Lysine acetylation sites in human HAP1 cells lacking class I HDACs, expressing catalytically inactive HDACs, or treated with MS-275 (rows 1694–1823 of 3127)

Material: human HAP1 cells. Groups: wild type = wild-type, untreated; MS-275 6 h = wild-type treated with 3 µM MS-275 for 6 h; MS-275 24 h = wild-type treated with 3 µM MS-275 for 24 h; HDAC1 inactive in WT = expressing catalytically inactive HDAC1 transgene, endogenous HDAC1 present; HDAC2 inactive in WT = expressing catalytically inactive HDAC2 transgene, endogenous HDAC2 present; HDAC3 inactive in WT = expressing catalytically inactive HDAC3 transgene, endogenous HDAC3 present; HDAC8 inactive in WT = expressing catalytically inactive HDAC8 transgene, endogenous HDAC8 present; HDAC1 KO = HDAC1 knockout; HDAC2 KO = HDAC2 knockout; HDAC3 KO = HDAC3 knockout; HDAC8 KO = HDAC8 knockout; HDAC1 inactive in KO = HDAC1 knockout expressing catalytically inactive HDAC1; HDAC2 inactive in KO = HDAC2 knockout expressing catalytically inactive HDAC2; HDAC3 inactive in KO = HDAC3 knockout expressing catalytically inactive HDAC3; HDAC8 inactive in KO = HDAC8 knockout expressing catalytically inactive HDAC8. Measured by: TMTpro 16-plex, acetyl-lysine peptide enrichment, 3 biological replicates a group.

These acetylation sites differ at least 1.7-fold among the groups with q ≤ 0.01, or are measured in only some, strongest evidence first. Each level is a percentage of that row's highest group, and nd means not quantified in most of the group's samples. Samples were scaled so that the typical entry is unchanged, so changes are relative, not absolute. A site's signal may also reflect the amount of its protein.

| Gene name | Residue | Accession | Protein | wild type | MS-275 6 h | MS-275 24 h | HDAC1 inactive in WT | HDAC2 inactive in WT | HDAC3 inactive in WT | HDAC8 inactive in WT | HDAC1 KO | HDAC2 KO | HDAC3 KO | HDAC8 KO | HDAC1 inactive in KO | HDAC2 inactive in KO | HDAC3 inactive in KO | HDAC8 inactive in KO |
| --- | --- | --- | --- | --- | --- | --- | --- | --- | --- | --- | --- | --- | --- | --- | --- | --- | --- | --- |
| UNK | K430 | Q9C0B0 | RING finger protein unkempt homolog | 66 | 74 | 56 | 84 | 71 | 62 | 80 | 70 | 100 | 54 | 67 | 83 | 67 | 51 | 63 |
| ACOT9 | K103 | Q9Y305 | Acyl-coenzyme A thioesterase 9, mitochondrial | 59 | 54 | 75 | 71 | 62 | 74 | 60 | 54 | 51 | 60 | 52 | 65 | 59 | 100 | 49 |
| ALMS1 | K1197 | Q8TCU4 | Centrosome-associated protein ALMS1 | 92 | 72 | 63 | 69 | 61 | 100 | 58 | 58 | 48 | 95 | 64 | 50 | 72 | 85 | 68 |
| RNPS1 | K55 | Q15287 | RNA-binding protein with serine-rich domain 1 | 59 | 52 | 51 | 54 | 52 | 80 | 61 | 60 | 52 | 93 | 60 | 61 | 72 | 100 | 67 |
| ABCE1 | K343 | P61221 | ATP-binding cassette sub-family E member 1 | 100 | 95 | 91 | 82 | 76 | 51 | 81 | 69 | 78 | 57 | 81 | 66 | 64 | 49 | 71 |
| PHF20 | K205 | Q9BVI0 | PHD finger protein 20 | 65 | 64 | 62 | 61 | 63 | 85 | 63 | 56 | 55 | 91 | 56 | 66 | 72 | 100 | 66 |
| BCORL1 | K83 | Q5H9F3 | BCL-6 corepressor-like protein 1 | 64 | 55 | 70 | 65 | 64 | 73 | 57 | 49 | 43 | 100 | 50 | 65 | 59 | 98 | 60 |
| ADK | K162 | P55263 | Adenosine kinase | 83 | 81 | 81 | 97 | 100 | 69 | 78 | 72 | 81 | 56 | 67 | 89 | 85 | 59 | 62 |
| TXNRD2 | K153 | Q9NNW7 | Thioredoxin reductase 2, mitochondrial | 89 | 90 | 86 | 100 | 81 | 68 | 95 | 79 | 92 | 53 | 74 | 83 | 86 | 70 | 57 |
| TOP2A | K1454 | P11388 | DNA topoisomerase 2-alpha | 64 | 56 | 71 | 71 | 65 | 79 | 61 | 60 | 50 | 83 | 48 | 94 | 88 | 100 | 84 |
| KIF5B | K548 | P33176 | Kinesin-1 heavy chain | 97 | 90 | 88 | 81 | 81 | 69 | 91 | 85 | 100 | 57 | 83 | 74 | 78 | 52 | 74 |
| PUM3 | K221 | Q15397 | Pumilio homolog 3 | 49 | 49 | 84 | 50 | 52 | 54 | 53 | 59 | 56 | 100 | 53 | 57 | 49 | 86 | 56 |
| PPAT | K423 | Q06203 | Amidophosphoribosyltransferase | 93 | 95 | 100 | 90 | 80 | 66 | 69 | 75 | 82 | 57 | 83 | 76 | 75 | 50 | 77 |
| MRTFA | K219 | Q969V6 | Myocardin-related transcription factor A | 75 | 83 | 71 | 70 | 69 | 100 | 66 | 63 | 36 | 88 | 52 | 60 | 83 | 88 | 74 |
| RPSA | K220 | P08865 | Small ribosomal subunit protein uS2 | 84 | 70 | 70 | 67 | 66 | 85 | 61 | 63 | 46 | 99 | 64 | 51 | 68 | 100 | 72 |
| PDCD11 | K790 | Q14690 | Protein RRP5 homolog | 60 | 69 | 66 | 60 | 57 | 75 | 55 | 62 | 56 | 95 | 56 | 56 | 59 | 100 | 61 |
| SMC5 | K714 | Q8IY18 | Structural maintenance of chromosomes protein 5 | 56 | 51 | 72 | 66 | 63 | 83 | 54 | 55 | 48 | 95 | 53 | 63 | 82 | 100 | 71 |
| LDHA | K14 | P00338 | L-lactate dehydrogenase A chain | 96 | 100 | 88 | 83 | 84 | 74 | 88 | 87 | 96 | 64 | 79 | 70 | 68 | 57 | 75 |
| RAD54B | K171 | Q9Y620 | DNA repair and recombination protein RAD54B | 68 | 76 | 80 | 74 | 72 | 64 | 48 | 50 | 42 | 62 | 54 | 65 | 100 | 70 | 65 |
| RSL1D1 | K120 | O76021 | Ribosomal L1 domain-containing protein 1 | 69 | 77 | 71 | 57 | 65 | 79 | 70 | 80 | 77 | 100 | 77 | 58 | 58 | 93 | 73 |
| GTF2I | K160 | P78347 | General transcription factor II-I | 63 | 67 | 47 | 58 | 70 | 62 | 76 | 85 | 100 | 57 | 76 | 72 | 66 | 51 | 76 |
| CTSD | K345 | P07339 | Cathepsin D | 69 | 72 | 64 | 69 | 74 | 66 | 100 | 63 | 75 | 57 | 64 | 76 | 66 | 61 | 65 |
| DCAF1 | K265 | Q9Y4B6 | DDB1- and CUL4-associated factor 1 | 63 | 75 | 91 | 84 | 76 | 70 | 47 | 54 | 53 | 54 | 53 | 69 | 100 | 54 | 63 |
| PRPF6 | K680 | O94906 | Pre-mRNA-processing factor 6 | 53 | 58 | 50 | 50 | 59 | 64 | 62 | 73 | 76 | 100 | 63 | 58 | 59 | 73 | 64 |
| USP9X | K1446 | Q93008 | Ubiquitin carboxyl-terminal hydrolase 9X | 67 | 74 | 81 | 59 | 59 | 70 | 80 | 75 | 70 | 100 | 67 | 62 | 51 | 86 | 60 |
| BRCA2 | K601 | P51587 | Breast cancer type 2 susceptibility protein | 49 | 61 | 66 | 68 | 63 | 59 | 43 | 46 | 42 | 60 | 44 | 57 | 100 | 63 | 45 |
| VPS35 | K659 | Q96QK1 | Vacuolar protein sorting-associated protein 35 | 87 | 88 | 76 | 93 | 88 | 76 | 100 | 84 | 96 | 60 | 95 | 95 | 88 | 56 | 74 |
| DOT1L | K1240 | Q8TEK3 | Histone-lysine N-methyltransferase, H3 lysine-79 specific | 54 | 74 | 53 | 54 | 53 | 90 | 42 | 46 | 43 | 92 | 46 | 57 | 83 | 100 | 60 |
| HMGN2 | K11 | P05204 | Non-histone chromosomal protein HMG-17 | 65 | 52 | 75 | 100 | 94 | 65 | 65 | 49 | 59 | 47 | 47 | 100 | 92 | 49 | 60 |
| STK26 | K406 | Q9P289 | Serine/threonine-protein kinase 26 | 84 | 88 | 100 | 76 | 77 | 84 | 74 | 66 | 62 | 81 | 69 | 73 | 55 | 80 | 65 |
| WBP11 | K565 | Q9Y2W2 | WW domain-binding protein 11 | 52 | 50 | 51 | 64 | 67 | 71 | 56 | 47 | 50 | 83 | 52 | 63 | 79 | 100 | 66 |
| IDH3B | K187 | O43837 | Isocitrate dehydrogenase [NAD] subunit beta, mitochondrial | 90 | 89 | 78 | 77 | 81 | 74 | 100 | 79 | 86 | 54 | 82 | 84 | 76 | 65 | 68 |
| PLK1 | K358 | P53350 | Serine/threonine-protein kinase PLK1 | 71 | 67 | 69 | 65 | 70 | 90 | 71 | 76 | 55 | 95 | 76 | 68 | 68 | 100 | 83 |
| SYNRG | K236 | Q9UMZ2 | Synergin gamma | 94 | 89 | 84 | 66 | 60 | 100 | 53 | 64 | 45 | 93 | 57 | 51 | 69 | 97 | 77 |
| CFDP1 | K146 | Q9UEE9 | Craniofacial development protein 1 | 68 | 61 | 40 | 77 | 72 | 77 | 58 | 62 | 51 | 64 | 56 | 59 | 100 | 63 | 72 |
| APC | K875 | P25054 | Adenomatous polyposis coli protein | 68 | 56 | 61 | 52 | 51 | 83 | 49 | 50 | 40 | 100 | 52 | 48 | 56 | 79 | 58 |
| FH | K473 | P07954 | Fumarate hydratase, mitochondrial | 97 | 96 | 100 | 96 | 94 | 67 | 87 | 83 | 93 | 62 | 78 | 97 | 55 | 69 | 73 |
| DPF2 | K216 | Q92785 | Zinc finger protein ubi-d4 | 57 | 52 | 46 | 46 | 58 | 63 | 63 | 55 | 57 | 95 | 58 | 68 | 83 | 100 | 66 |
| ZMYND8 | K113 | Q9ULU4 | MYND-type zinc finger-containing chromatin reader ZMYND8 | 58 | 60 | 54 | 58 | 60 | 65 | 68 | 69 | 68 | 100 | 68 | 65 | 65 | 96 | 69 |
| VPS29 | K21 | Q9UBQ0 | Vacuolar protein sorting-associated protein 29 | 94 | 93 | 91 | 97 | 80 | 73 | 100 | 81 | 88 | 52 | 88 | 83 | 73 | 52 | 73 |
| DUSP19 | K29 | Q8WTR2 | Dual specificity protein phosphatase 19 | 73 | 61 | 80 | 86 | 91 | 58 | 56 | 52 | 51 | 47 | 58 | 77 | 100 | 53 | 60 |
| CANX | K382 | P27824 | Calnexin | 57 | 62 | 61 | 57 | 61 | 62 | 70 | 72 | 73 | 100 | 72 | 61 | 64 | 87 | 66 |
| EIF4B | K444 | P23588 | Eukaryotic translation initiation factor 4B | 78 | 74 | 68 | 71 | 69 | 100 | 60 | 61 | 56 | 96 | 67 | 60 | 71 | 94 | 74 |
| FLNA | K33 | P21333 | Filamin A | 61 | 58 | 58 | 62 | 57 | 65 | 57 | 92 | 70 | 62 | 100 | 82 | 79 | 69 | 95 |
| SSB | K383 | P05455 | Lupus La protein | 70 | 75 | 98 | 74 | 65 | 100 | 58 | 42 | 42 | 58 | 51 | 62 | 74 | 68 | 63 |
| ADNP | K427 | Q9H2P0 | Activity-dependent neuroprotector homeobox protein | 52 | 50 | 55 | 75 | 67 | 72 | 51 | 44 | 48 | 69 | 43 | 83 | 100 | 70 | 61 |
| U2AF1 | K15 | Q01081 | Splicing factor U2AF 35 kDa subunit | 68 | 68 | 53 | 64 | 65 | 78 | 83 | 76 | 84 | 100 | 76 | 80 | 81 | 98 | 75 |
| NAA25 | K48 | Q14CX7 | N-alpha-acetyltransferase 25, NatB auxiliary subunit | 72 | 71 | 100 | 62 | 67 | 74 | 65 | 58 | 56 | 62 | 54 | 59 | 62 | 60 | 62 |
| ATP5F1B | K522 | P06576 | ATP synthase F(1) complex subunit beta, mitochondrial | 56 | 61 | 100 | 60 | 60 | 56 | 52 | 54 | 51 | 44 | 45 | 56 | 66 | 55 | 46 |
| BCAR2 | K1174 | Q05GC8 | Transcriptional-regulating factor 1 | 71 | 60 | 51 | 100 | 92 | 91 | 73 | 55 | 43 | 75 | 82 | 86 | 86 | 88 | 77 |
| TOP1 | K150 | P11387 | DNA topoisomerase 1 | 70 | 69 | 100 | 90 | 71 | 79 | 59 | 52 | 45 | 72 | 45 | 84 | 95 | 80 | 70 |
| HMGN5 | K95 | P82970 | High mobility group nucleosome-binding domain-containing protein 5 | 67 | 60 | 58 | 85 | 90 | 77 | 60 | 46 | 60 | 45 | 55 | 100 | 74 | 49 | 64 |
| MDN1 | K600 | Q9NU22 | Midasin | 41 | 47 | 100 | 54 | 54 | 66 | 44 | 38 | 38 | 48 | 40 | 49 | 61 | 61 | 53 |
| UNC45A | K930 | Q9H3U1 | Protein unc-45 homolog A | 63 | 51 | 62 | 59 | 60 | 66 | 100 | 56 | 57 | 51 | 60 | 65 | 61 | 57 | 57 |
| TXNDC5 | K390 | Q8NBS9 | Thioredoxin domain-containing protein 5 | 56 | 58 | 56 | 59 | 62 | 71 | 67 | 70 | 69 | 100 | 69 | 73 | 73 | 93 | 70 |
| HMGN1 | K27 | P05114 | Non-histone chromosomal protein HMG-14 | 57 | 43 | 57 | 69 | 62 | 68 | 61 | 48 | 54 | 82 | 50 | 84 | 63 | 100 | 70 |
| SMARCC2 | K584 | Q8TAQ2 | SWI/SNF complex subunit SMARCC2 | 60 | 94 | 92 | 82 | 73 | 73 | 55 | 57 | 70 | 51 | 52 | 79 | 100 | 64 | 65 |
| TUFM | K94 | P49411 | Elongation factor Tu, mitochondrial | 65 | 67 | 73 | 66 | 60 | 71 | 61 | 62 | 66 | 63 | 59 | 100 | 57 | 69 | 74 |
| USP22 | K417 | Q9UPT9 | Ubiquitin carboxyl-terminal hydrolase 22 | 63 | 66 | 66 | 83 | 69 | 100 | 53 | 41 | 41 | 69 | 42 | 59 | 75 | 79 | 52 |
| RSL1D1 | K100 | O76021 | Ribosomal L1 domain-containing protein 1 | 67 | 69 | 59 | 55 | 60 | 80 | 68 | 68 | 66 | 93 | 72 | 58 | 59 | 100 | 71 |
| TMSB10 | K4 | P63313 | Thymosin beta-10 | 67 | 57 | 58 | 79 | 77 | 61 | 56 | 48 | 48 | 64 | 54 | 100 | 74 | 70 | 58 |
| PDLIM1 | K294 | O00151 | PDZ and LIM domain protein 1 | 76 | 85 | 88 | 95 | 97 | 54 | 68 | 65 | 72 | 44 | 67 | 78 | 100 | 52 | 60 |
| FKBP4 | K76 | Q02790 | Peptidyl-prolyl cis-trans isomerase FKBP4 | 88 | 93 | 89 | 93 | 90 | 81 | 91 | 89 | 100 | 68 | 86 | 83 | 84 | 55 | 81 |
| FIS1 | K46 | Q9Y3D6 | Mitochondrial fission 1 protein | 96 | 90 | 81 | 71 | 78 | 59 | 94 | 71 | 100 | 55 | 72 | 73 | 61 | 48 | 59 |
| PPA2 | K122 | Q9H2U2 | Inorganic pyrophosphatase 2, mitochondrial | 73 | 73 | 80 | 81 | 83 | 59 | 76 | 72 | 100 | 57 | 69 | 96 | 65 | 61 | 63 |
| RASA3 | K331 | Q14644 | Ras GTPase-activating protein 3 | 75 | 71 | 82 | 88 | 89 | 73 | 57 | 74 | 71 | 92 | 88 | 92 | 83 | 100 | 86 |
| CFDP1 | K230 | Q9UEE9 | Craniofacial development protein 1 | 50 | 68 | 91 | 80 | 80 | 65 | 56 | 48 | 46 | 65 | 46 | 61 | 100 | 62 | 55 |
| NCL | K228 | P19338 | Nucleolin | 62 | 67 | 80 | 56 | 48 | 94 | 54 | 59 | 53 | 87 | 48 | 62 | 78 | 100 | 72 |
| RSF1 | K400 | Q96T23 | Remodeling and spacing factor 1 | 79 | 64 | 53 | 90 | 86 | 94 | 77 | 67 | 86 | 85 | 78 | 92 | 100 | 88 | 83 |
| VCP | K315 | P55072 | Transitional endoplasmic reticulum ATPase | 72 | 69 | 50 | 58 | 59 | 77 | 100 | 76 | 68 | 51 | 47 | 52 | 43 | 60 | 69 |
| MRPL42 | K93 | Q9Y6G3 | Large ribosomal subunit protein mL42 | 66 | 76 | 63 | 62 | 69 | 44 | 74 | 91 | 88 | 64 | 100 | 72 | 63 | 65 | 80 |
| RANGAP1 | K26 | P46060 | Ran GTPase-activating protein 1 | 68 | 54 | 61 | 54 | 57 | 81 | 59 | 61 | 50 | 92 | 60 | 55 | 66 | 100 | 70 |
| LPCAT1 | K344 | Q8NF37 | Lysophosphatidylcholine acyltransferase 1 | 62 | 65 | 55 | 64 | 60 | 59 | 72 | 60 | 60 | 62 | 64 | 100 | 53 | 61 | 66 |
| BMAL1 | K494 | O00327 | Basic helix-loop-helix ARNT-like protein 1 | 63 | 63 | 60 | 81 | 86 | 100 | 63 | 45 | 55 | 61 | 44 | 77 | 97 | 79 | 55 |
| PDCD11 | K122 | Q14690 | Protein RRP5 homolog | 69 | 64 | 63 | 56 | 59 | 78 | 71 | 72 | 62 | 98 | 70 | 68 | 64 | 100 | 74 |
| MYH10 | K1417 | P35580 | Myosin-10 | 69 | 61 | 60 | 53 | 59 | 58 | 64 | 67 | 73 | 100 | 92 | 56 | 57 | 90 | 69 |
| TOP1 | K148 | P11387 | DNA topoisomerase 1 | 52 | 54 | 54 | 67 | 53 | 74 | 62 | 52 | 56 | 71 | 48 | 100 | 78 | 89 | 80 |
| IMMT | K313 | Q16891 | MICOS complex subunit MIC60 | 85 | 79 | 84 | 66 | 70 | 52 | 88 | 74 | 100 | 56 | 90 | 67 | 56 | 49 | 60 |
| FH | K221 | P07954 | Fumarate hydratase, mitochondrial | 89 | 93 | 84 | 86 | 90 | 68 | 91 | 81 | 100 | 64 | 84 | 97 | 56 | 59 | 77 |
| MBTD1 | K69 | Q05BQ5 | MBT domain-containing protein 1 | 50 | 60 | 50 | 68 | 69 | 51 | 47 | 40 | 45 | 41 | 40 | 62 | 100 | 49 | 50 |
| SRP54 | K120 | P61011 | Signal recognition particle subunit SRP54 | 81 | 84 | 86 | 69 | 66 | 58 | 100 | 85 | 88 | 60 | 84 | 67 | 56 | 54 | 65 |
| BIRC6 | K4757 | Q9NR09 | Dual E2 ubiquitin-conjugating enzyme/E3 ubiquitin-protein ligase BIRC6 | 62 | 60 | 100 | 58 | 52 | 64 | 59 | 65 | 64 | 56 | 57 | 72 | 62 | 51 | 56 |
| MED1 | K1309 | Q15648 | Mediator of RNA polymerase II transcription subunit 1 | 51 | 64 | 87 | 68 | 66 | 64 | 47 | 48 | 45 | 53 | 41 | 72 | 100 | 66 | 58 |
| BRI3BP | K43 | Q8WY22 | BRI3-binding protein | 85 | 92 | 97 | 84 | 86 | 81 | 82 | 94 | 100 | 57 | 88 | 93 | 88 | 62 | 67 |
| SCRIB | K102 | Q14160-3 | Protein scribble homolog | 76 | 70 | 64 | 90 | 91 | 72 | 71 | 64 | 71 | 56 | 70 | 83 | 100 | 61 | 70 |
| RSL1D1 | K442 | O76021 | Ribosomal L1 domain-containing protein 1 | 81 | 79 | 81 | 65 | 67 | 80 | 78 | 92 | 73 | 94 | 79 | 67 | 57 | 100 | 84 |
| WIZ | K955 | O95785 | Protein Wiz | 61 | 56 | 61 | 73 | 80 | 79 | 63 | 44 | 49 | 68 | 50 | 76 | 100 | 71 | 65 |
| NME2 | K49 | P22392 | Nucleoside diphosphate kinase B | 98 | 99 | 91 | 82 | 74 | 57 | 92 | 77 | 100 | 55 | 65 | 69 | 67 | 47 | 59 |
| LIN37 | K63 | Q96GY3 | Protein lin-37 homolog | 50 | 44 | 56 | 61 | 68 | 48 | 46 | 40 | 39 | 39 | 44 | 72 | 100 | 50 | 52 |
| SAFB2 | K91 | Q14151 | Scaffold attachment factor B2 | 62 | 84 | 70 | 57 | 43 | 80 | 50 | 62 | 57 | 87 | 49 | 68 | 75 | 100 | 75 |
| ZNF594 | K23 | Q96JF6 | Zinc finger protein 594 | 53 | 51 | 50 | 70 | 68 | 57 | 43 | 49 | 40 | 71 | 48 | 75 | 100 | 79 | 63 |
| PPAT | K62 | Q06203 | Amidophosphoribosyltransferase | 81 | 88 | 100 | 89 | 81 | 87 | 76 | 76 | 87 | 65 | 88 | 78 | 84 | 58 | 75 |
| MCM5 | K256 | P33992 | DNA replication licensing factor MCM5 | 64 | 62 | 54 | 65 | 71 | 68 | 72 | 74 | 80 | 100 | 77 | 85 | 76 | 94 | 77 |
| MYBBP1A | K1247 | Q9BQG0 | Myb-binding protein 1A | 53 | 64 | 95 | 69 | 59 | 89 | 51 | 60 | 52 | 76 | 57 | 57 | 78 | 100 | 73 |
| POLR1E | K134 | Q9GZS1 | DNA-directed RNA polymerase I subunit RPA49 | 67 | 69 | 70 | 57 | 63 | 80 | 65 | 85 | 71 | 100 | 80 | 74 | 73 | 99 | 77 |
| HNRNPDL | K137 | O14979 | Heterogeneous nuclear ribonucleoprotein D-like | 60 | 54 | 48 | 58 | 55 | 89 | 52 | 48 | 46 | 87 | 53 | 67 | 79 | 100 | 70 |
| GSTP1 | K121 | P09211 | Glutathione S-transferase P | 60 | 67 | 56 | 47 | 50 | 61 | 100 | 52 | 59 | 64 | 56 | 48 | 52 | 64 | 53 |
| PPA2 | K157 | Q9H2U2 | Inorganic pyrophosphatase 2, mitochondrial | 71 | 79 | 73 | 87 | 87 | 56 | 88 | 77 | 100 | 64 | 74 | 93 | 68 | 62 | 59 |
| NOP16 | K47 | Q9Y3C1 | Nucleolar protein 16 | 69 | 69 | 65 | 61 | 62 | 65 | 62 | 76 | 63 | 89 | 65 | 60 | 52 | 100 | 69 |
| H1-4 | K168 | P10412 | Histone H1.4 | 52 | 55 | 100 | 72 | 62 | 66 | 39 | 29 | 31 | 34 | 34 | 52 | 69 | 40 | 46 |
| KMT2A | K2769 | Q03164 | Histone-lysine N-methyltransferase 2A | 54 | 50 | 35 | 61 | 56 | 100 | 64 | 42 | 44 | 53 | 44 | 67 | 72 | 59 | 53 |
| CNP | K217 | P09543 | 2',3'-cyclic-nucleotide 3'-phosphodiesterase | 69 | 68 | 68 | 72 | 69 | 53 | 83 | 77 | 100 | 54 | 66 | 72 | 65 | 52 | 63 |
| DOCK6 | K1871 | Q96HP0 | Dedicator of cytokinesis protein 6 | 55 | 46 | 63 | 77 | 82 | 74 | 56 | 47 | 47 | 70 | 47 | 73 | 100 | 87 | 64 |
| H1-4 | K127 | P10412 | Histone H1.4 | 55 | 49 | 100 | 62 | 58 | 67 | 43 | 35 | 32 | 34 | 33 | 51 | 57 | 40 | 51 |
| PML | K476 | P29590 | Protein PML | 52 | 60 | 58 | 71 | 67 | 73 | 67 | 53 | 55 | 97 | 76 | 68 | 84 | 100 | 83 |
| CERS2 | K131 | Q96G23 | Ceramide synthase 2 | 83 | 87 | 67 | 57 | 59 | 63 | 92 | 97 | 100 | 67 | 84 | 72 | 51 | 57 | 73 |
| RPLP2 | K21 | P05387 | Large ribosomal subunit protein P2 | 57 | 46 | 57 | 66 | 65 | 79 | 44 | 52 | 46 | 89 | 46 | 61 | 100 | 89 | 60 |
| ACTN1 | K478 | P12814 | Alpha-actinin-1 | 66 | 60 | 62 | 63 | 67 | 60 | 72 | 74 | 57 | 100 | 77 | 69 | 73 | 95 | 73 |
| RRP12 | K833 | Q5JTH9 | RRP12-like protein | 58 | 59 | 68 | 56 | 63 | 75 | 54 | 62 | 61 | 100 | 63 | 56 | 57 | 99 | 65 |
| SPTAN1 | K637 | Q13813 | Spectrin alpha chain, non-erythrocytic 1 | 90 | 90 | 89 | 75 | 71 | 57 | 96 | 90 | 100 | 60 | 79 | 88 | 72 | 51 | 79 |
| RBM17 | K327 | Q96I25 | Splicing factor 45 | 52 | 60 | 50 | 66 | 63 | 76 | 74 | 71 | 66 | 100 | 68 | 71 | 70 | 99 | 70 |
| GTF2I | K879 | P78347 | General transcription factor II-I | 70 | 73 | 54 | 70 | 71 | 68 | 83 | 78 | 100 | 63 | 77 | 72 | 70 | 59 | 69 |
| SVIP | K50 | Q8NHG7 | Small VCP/p97-interacting protein | 74 | 84 | 88 | 77 | 80 | 60 | 76 | 78 | 100 | 55 | 62 | 87 | 85 | 58 | 69 |
| RRM1 | K762 | P23921 | Ribonucleoside-diphosphate reductase large subunit | 99 | 95 | 81 | 100 | 84 | 68 | 84 | 91 | 90 | 58 | 83 | 83 | 79 | 56 | 74 |
| PRDX1 | K178 | Q06830 | Peroxiredoxin-1 | 76 | 74 | 73 | 68 | 64 | 76 | 75 | 66 | 68 | 100 | 74 | 66 | 54 | 83 | 60 |
| ZMYND8 | K657 | Q9ULU4 | MYND-type zinc finger-containing chromatin reader ZMYND8 | 61 | 60 | 55 | 69 | 67 | 78 | 60 | 53 | 51 | 92 | 53 | 69 | 75 | 100 | 68 |
| CUL4B | K55 | Q13620 | Cullin-4B | 53 | 81 | 100 | 74 | 73 | 70 | 56 | 46 | 66 | 56 | 39 | 71 | 69 | 59 | 67 |
| RPS27A | K27 | P62979 | Ubiquitin-ribosomal protein eS31 fusion protein | 86 | 90 | 88 | 78 | 63 | 50 | 85 | 81 | 100 | 48 | 69 | 75 | 62 | 44 | 66 |
| ACAA2 | K269 | P42765 | 3-ketoacyl-CoA thiolase, mitochondrial | 82 | 86 | 84 | 90 | 87 | 72 | 82 | 74 | 100 | 57 | 77 | 93 | 85 | 63 | 70 |
| CTSC | K140 | P53634 | Dipeptidyl peptidase 1 | 73 | 66 | 76 | 67 | 66 | 54 | 60 | 54 | 76 | 66 | 65 | 100 | 97 | 71 | 71 |
| LBR | K592 | Q14739 | Delta(14)-sterol reductase LBR | 58 | 63 | 55 | 46 | 52 | 44 | 52 | 62 | 100 | 46 | 58 | 61 | 48 | 44 | 50 |
| HMGCS1 | K400 | Q01581 | Hydroxymethylglutaryl-CoA synthase, cytoplasmic | 77 | 75 | 100 | 59 | 68 | 76 | 85 | 63 | 51 | 62 | 77 | 57 | 52 | 66 | 63 |
| SLC25A3 | K206 | Q00325 | Solute carrier family 25 member 3 | 57 | 62 | 100 | 57 | 52 | 51 | 58 | 57 | 63 | 46 | 56 | 58 | 57 | 51 | 51 |
| VPS4B | K155 | O75351 | Vacuolar protein sorting-associated protein 4B | 86 | 89 | 87 | 83 | 81 | 65 | 84 | 88 | 100 | 61 | 71 | 75 | 74 | 50 | 66 |
| TMOD2 | K93 | Q9NZR1 | Tropomodulin-2 | 68 | 61 | 84 | 82 | 81 | 69 | 67 | 58 | 62 | 53 | 55 | 79 | 100 | 55 | 68 |
| ILKAP | K75 | Q9H0C8 | Integrin-linked kinase-associated serine/threonine phosphatase 2C | 83 | 93 | 100 | 92 | 82 | 97 | 63 | 63 | 57 | 66 | 53 | 77 | 99 | 72 | 73 |
| TOP2A | K971 | P11388 | DNA topoisomerase 2-alpha | 57 | 58 | 59 | 59 | 72 | 79 | 60 | 66 | 62 | 87 | 61 | 70 | 73 | 100 | 72 |
| CALD1 | K502 | Q05682 | Caldesmon | 78 | 87 | 100 | 62 | 56 | 98 | 71 | 96 | 88 | 68 | 75 | 64 | 74 | 63 | 83 |
| BZW2 | K117 | Q9Y6E2 | eIF5-mimic protein 1 | 86 | 84 | 100 | 82 | 78 | 64 | 78 | 86 | 91 | 61 | 80 | 82 | 66 | 55 | 67 |
| UTP20 | K695 | O75691 | Small subunit processome component 20 homolog | 65 | 58 | 68 | 56 | 68 | 81 | 58 | 76 | 64 | 99 | 77 | 67 | 71 | 100 | 82 |